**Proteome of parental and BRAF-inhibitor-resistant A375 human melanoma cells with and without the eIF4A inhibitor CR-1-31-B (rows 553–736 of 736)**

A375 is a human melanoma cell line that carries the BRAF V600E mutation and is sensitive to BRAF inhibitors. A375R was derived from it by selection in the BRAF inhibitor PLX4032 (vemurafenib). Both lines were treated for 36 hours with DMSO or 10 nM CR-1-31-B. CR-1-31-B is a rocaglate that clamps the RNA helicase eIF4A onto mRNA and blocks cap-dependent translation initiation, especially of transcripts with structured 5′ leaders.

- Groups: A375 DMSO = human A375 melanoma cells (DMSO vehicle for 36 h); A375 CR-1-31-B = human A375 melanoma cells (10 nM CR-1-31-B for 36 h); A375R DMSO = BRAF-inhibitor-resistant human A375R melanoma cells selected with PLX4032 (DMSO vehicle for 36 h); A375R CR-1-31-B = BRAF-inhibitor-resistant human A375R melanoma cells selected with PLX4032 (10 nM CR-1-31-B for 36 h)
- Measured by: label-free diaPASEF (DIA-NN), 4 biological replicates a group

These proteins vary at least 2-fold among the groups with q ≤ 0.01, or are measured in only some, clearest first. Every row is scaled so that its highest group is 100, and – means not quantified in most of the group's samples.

| Gene | Accession | A375 DMSO | A375 CR-1-31-B | A375R DMSO | A375R CR-1-31-B |
| --- | --- | --- | --- | --- | --- |
| UTP23 | Q9BRU9 | 49 | 72 | 52 | 100 |
| ACSS2 | Q9NR19 | 89 | 49 | 100 | 71 |
| TCF20 | Q9UGU0 | 100 | 49 | 70 | 53 |
| HSBP1 | O75506 | 100 | 37 | 91 | 65 |
| MED29 | Q9NX70 | 100 | 82 | 28 | 77 |
| NMNAT1 | Q9HAN9 | 49 | 100 | 50 | 84 |
| ZNF324/ZNF324B | O75467 | 42 | 100 | 29 | 31 |
| SPRED1 | Q7Z699 | 100 | 88 | 81 | 38 |
| DGKA | P23743 | 56 | 42 | 100 | 71 |
| CDCA8 | Q53HL2 | 48 | 100 | 64 | 86 |
| PPP2R5A | Q15172 | 100 | 50 | 79 | 47 |
| ARHGDIB | P52566 | 42 | – | 100 | – |
| TMEM205 | Q6UW68 | 69 | 49 | 100 | 72 |
| GALK2 | Q01415 | 100 | 67 | 42 | 42 |
| GTPBP2 | Q9BX10 | 100 | 41 | 53 | – |
| FAS | P25445 | 43 | 95 | 74 | 100 |
| RAD51C | O43502 | 66 | 37 | 100 | 63 |
| GORAB | Q5T7V8 | 67 | 100 | 49 | 74 |
| SEMA3B | Q13214 | 42 | – | 100 | – |
| GOLM2 | Q6P4E1 | 83 | 100 | 77 | 50 |
| FDFT1 | P37268 | 93 | 50 | 100 | – |
| DNAJC25 | Q9H1X3 | 38 | 100 | – | 67 |
| PREX1 | Q8TCU6 | 72 | 48 | 100 | 70 |
| HLA-DRB1 | P01911 | 45 | 100 | 67 | 87 |
| UPP1 | Q16831 | 100 | 99 | 41 | 56 |
| NF2 | P35240 | 100 | 59 | 67 | 38 |
| HMGN4 | O00479 | 80 | 100 | 63 | 30 |
| CCS | O14618 | 75 | 49 | 100 | 83 |
| TIMM8B | Q9Y5J9 | 100 | 67 | 94 | 47 |
| RPF1 | Q9H9Y2 | 60 | 100 | 42 | 54 |
| SNX9 | Q9Y5X1 | 100 | 77 | 66 | 49 |
| MAP3K1 | Q13233 | 61 | 100 | 36 | 45 |
| TESC | Q96BS2 | 100 | 41 | 50 | – |
| C2CD5 | Q86YS7 | 100 | 51 | 65 | 41 |
| RPL35A | P18077 | 33 | 100 | 43 | 58 |
| PNKP | Q96T60 | 87 | 49 | 100 | 63 |
| PKP4 | Q99569 | 100 | 63 | 61 | 42 |
| MIER3 | Q7Z3K6 | 42 | 100 | – | 65 |
| S100A3 | P33764 | 100 | 93 | 47 | – |
| CNNM3 | Q8NE01 | 98 | 100 | 45 | – |
| SUDS3 | Q9H7L9 | 100 | 66 | 75 | 46 |
| TMEM11 | P17152 | 65 | 100 | 46 | 69 |
| NUF2 | Q9BZD4 | 85 | 49 | 100 | 50 |
| PRKD3 | O94806 | 100 | 63 | 82 | 48 |
| UBXN6 | Q9BZV1 | 100 | 62 | 89 | 49 |
| HJURP | Q8NCD3 | 47 | 100 | 54 | 67 |
| IFT81 | Q8WYA0 | 100 | 49 | 99 | – |
| ALKBH2 | Q6NS38 | 100 | 44 | 73 | 58 |
| PDK3 | Q15120 | 79 | 43 | 100 | – |
| GALNS | P34059 | 100 | 74 | 56 | 34 |
| UNC93B1 | Q9H1C4 | 100 | 50 | 95 | 55 |
| MYO19 | Q96H55 | 100 | 73 | 75 | 43 |
| ZNF654 | Q8IZM8 | 53 | 100 | 47 | 94 |
| NFAT5 | O94916 | 80 | 100 | 46 | – |
| ZDHHC5 | Q9C0B5 | 90 | 46 | 100 | – |
| PPIL2 | Q13356 | 100 | 49 | 97 | 53 |
| DUSP11 | O75319 | 41 | 100 | 38 | 67 |
| CD96 | P40200 | 44 | 49 | 100 | 45 |
| POLG | P54098 | 100 | 48 | 57 | – |
| RPS6KB1 | P23443 | 100 | 52 | 75 | 42 |
| TXNIP | Q9H3M7 | 100 | 68 | 43 | 68 |
| TRIM27 | P14373 | 100 | 45 | 89 | 55 |
| NPEPL1 | Q8NDH3 | 100 | 70 | 47 | – |
| CDH13 | P55290 | 60 | 100 | 64 | 47 |
| LDB1 | Q86U70 | 100 | 45 | 91 | – |
| NSMAF | Q92636 | 89 | 100 | 42 | 71 |
| SUPT4H1 | P63272 | 56 | 100 | 44 | 55 |
| ARHGAP5 | Q13017 | 100 | 57 | 62 | 40 |
| GRK2 | P25098 | 100 | 45 | 99 | – |
| KDM5B | Q9UGL1 | 94 | 100 | 78 | 47 |
| AMDHD2 | Q9Y303 | 96 | 49 | 100 | 99 |
| SHKBP1 | Q8TBC3 | 100 | 53 | 95 | – |
| VAT1L | Q9HCJ6 | 100 | 41 | 76 | – |
| TRPV4 | Q9HBA0 | 59 | 100 | 58 | 50 |
| ECT2 | Q9H8V3 | 56 | 51 | 100 | 40 |
| MELK | Q14680 | 41 | 49 | 100 | 55 |
| AMACR | Q9UHK6 | 100 | 75 | 67 | 48 |
| PUS7L | Q9H0K6 | 37 | 66 | 68 | 100 |
| PCDH1 | Q08174 | 47 | 74 | 100 | 65 |
| TLE1 | Q04724 | 73 | 42 | 100 | 66 |
| RNASEL | Q05823 | 66 | 52 | 100 | 49 |
| ATF2 | E9PBF9 | 100 | 44 | 78 | – |
| TRAPPC3 | O43617 | 85 | 48 | 100 | 82 |
| NOP10 | Q9NPE3 | 44 | 100 | 45 | 59 |
| ARL15 | Q9NXU5 | 75 | 100 | 66 | 48 |
| NCOA7 | Q8NI08 | 100 | 49 | 90 | – |
| FBXL20 | Q96IG2 | 100 | 48 | 90 | 53 |
| ATF7 | P17544 | 100 | 43 | 97 | – |
| MTMR10 | Q9NXD2 | 52 | 100 | 46 | 76 |
| PRKD1 | Q15139 | 100 | 68 | 72 | 41 |
| MRC2 | Q9UBG0 | 100 | 60 | 50 | – |
| POLD4 | Q9HCU8 | 66 | 43 | 100 | 60 |
| ZNHIT6 | Q9NWK9 | 48 | 57 | 100 | 64 |
| LMO7 | Q8WWI1 | 59 | 45 | 100 | 96 |
| NDFIP1 | Q9BT67 | – | 100 | – | 45 |
| PTGR2 | Q8N8N7 | 91 | 46 | 100 | 67 |
| FAM20B | O75063 | 65 | 49 | 100 | 81 |
| SASS6 | Q6UVJ0 | 57 | 100 | 48 | 59 |
| SLC16A7 | O60669 | 76 | 48 | 100 | 85 |
| TAOK2 | Q9UL54 | 100 | 38 | 79 | – |
| ATP5MJ | P56378 | 43 | 100 | 39 | 38 |
| SCAP | Q12770 | 100 | 60 | 80 | 47 |
| RELB | Q01201 | 38 | 62 | – | 100 |
| KLHL18 | O94889 | 49 | 74 | 55 | 100 |
| UBE2J2 | Q8N2K1 | 77 | 100 | 49 | – |
| MLKL | Q8NB16 | 100 | 45 | 85 | 60 |
| MYO1D | O94832 | 100 | 42 | 61 | – |
| PHLDA2 | Q53GA4 | 39 | 100 | 82 | 67 |
| SEPTIN6 | Q14141 | 100 | 71 | 52 | 49 |
| SNX24 | Q9Y343 | 44 | 100 | 51 | 82 |
| ARPC1B | O15143 | 45 | 50 | 100 | 86 |
| ZDHHC17 | Q8IUH5 | 41 | 100 | 45 | 45 |
| CIB1 | Q99828 | 78 | 71 | 100 | 42 |
| PRDM10 | Q9NQV6 | 100 | 90 | 54 | 41 |
| REPIN1 | Q9BWE0 | 100 | 52 | 68 | 46 |
| SPC25 | Q9HBM1 | 100 | 39 | 96 | 45 |
| MKNK1 | Q9BUB5 | 85 | 44 | 100 | 54 |
| DEGS1 | O15121 | 48 | 57 | 100 | 43 |
| KMT2B | Q9UMN6 | 78 | 100 | 46 | – |
| EMP3 | P54852 | 45 | 100 | 37 | 50 |
| HDGFL3 | Q9Y3E1 | 100 | 76 | 54 | 45 |
| RBCK1 | Q9BYM8 | 100 | 49 | 82 | 62 |
| FAM83D | Q9H4H8 | 48 | 100 | 52 | 98 |
| DYNC2I2 | Q96EX3 | 94 | 52 | 100 | 47 |
| RMDN2 | Q96LZ7 | 72 | 100 | 50 | 54 |
| FASTKD1 | Q53R41 | 100 | 39 | 79 | – |
| D2HGDH | Q8N465 | 100 | 66 | 41 | – |
| SLC6A6 | P31641 | 100 | 55 | 72 | 48 |
| ARHGEF10 | O15013 | 71 | 100 | 46 | 54 |
| ATP6V0A2 | Q9Y487 | 37 | 41 | 78 | 100 |
| ELF1 | P32519 | 69 | 63 | 100 | 50 |
| TLE4 | Q04727 | 68 | 46 | 100 | 72 |
| RETREG2 | Q8NC44 | 100 | 92 | 98 | 48 |
| DNAJB4 | Q9UDY4 | 53 | 100 | 50 | 57 |
| NFRKB | Q6P4R8 | 100 | 79 | 79 | 48 |
| ABHD6 | Q9BV23 | 100 | 67 | 79 | 47 |
| PLSCR1 | O15162 | 58 | 44 | 100 | 59 |
| PHF5A | Q7RTV0 | 43 | 100 | 44 | 55 |
| CDC20 | Q12834 | 39 | 100 | 73 | 75 |
| SFN | P31947 | 72 | 40 | 100 | 37 |
| CAP2 | P40123 | 78 | 47 | 100 | 65 |
| HDHD3 | Q9BSH5 | 100 | 48 | 55 | – |
| COMMD8 | Q9NX08 | 84 | 64 | 100 | 48 |
| ZBTB38 | Q8NAP3 | 45 | 51 | 100 | – |
| CREB1 | P16220 | 46 | 50 | 100 | 78 |
| TANC2 | A0A8I5KXR5 | 72 | 100 | 48 | 99 |
| AP5B1 | Q2VPB7 | 100 | 60 | 76 | 47 |
| SLC30A7 | Q8NEW0 | 44 | 100 | 46 | 51 |
| WDR76 | Q9H967 | 71 | 100 | 46 | – |
| WDR20 | Q8TBZ3 | 39 | 100 | – | – |
| RAB43 | Q86YS6 | 57 | 41 | 100 | 65 |
| PKMYT1 | Q99640 | 100 | 63 | 47 | – |
| LIMD1 | Q9UGP4 | 60 | 49 | 100 | 60 |
| ARHGEF18 | Q6ZSZ5 | 74 | 48 | 100 | 92 |
| INO80 | Q9ULG1 | 100 | 66 | 50 | 48 |
| PHRF1 | Q9P1Y6 | 100 | 83 | 71 | 45 |
| PLAT | P00750 | 46 | 81 | 100 | – |
| IFT20 | Q8IY31 | 79 | 67 | 100 | 50 |
| RALGAPB | Q86X10 | 100 | 45 | 84 | – |
| KNSTRN | Q9Y448 | 100 | 47 | 85 | 68 |
| FEM1B | Q9UK73 | 56 | 100 | 48 | – |
| ZZEF1 | O43149 | 100 | 60 | 59 | 48 |
| DENND4B | O75064 | 100 | 47 | 79 | – |
| KXD1 | Q9BQD3 | 100 | – | 46 | – |
| RPS29 | P62273 | 67 | 100 | 47 | 52 |
| PRPF18 | Q99633 | 69 | 49 | 100 | 54 |
| EIF4EBP1 | Q13541 | 100 | 75 | 45 | – |
| PDK1 | Q15118 | 82 | 52 | 100 | 48 |
| QNG1 | Q5T6V5 | 69 | 49 | 100 | 88 |
| ZNF511 | Q8NB15 | 100 | 48 | 77 | 63 |
| IGFBP3 | P17936 | – | 100 | 49 | – |
| PCOLCE | Q15113 | 100 | – | 49 | – |
| PRDM2 | Q13029 | 47 | 100 | – | – |
| SPDL1 | Q96EA4 | 49 | – | 100 | 49 |
| RAB8B | Q92930 | 49 | 100 | 60 | 74 |
| NPRL3 | Q12980 | 100 | 64 | 80 | – |
| PTBP2 | Q9UKA9 | 100 | – | 63 | – |
| PFKFB4 | Q16877 | 66 | 100 | – | – |
| DERPC | P0CG12 | 81 | 100 | 81 | – |
| EXTL2 | Q9UBQ6 | 96 | 82 | 100 | – |
| DNM3 | Q9UQ16 | 87 | 96 | – | 100 |
| SPANXB1 | Q9NS25 | – | – | 91 | 100 |
| HCFC2 | Q9Y5Z7 | – | 100 | – | – |
| PMEPA1 | Q969W9 | – | 100 | – | – |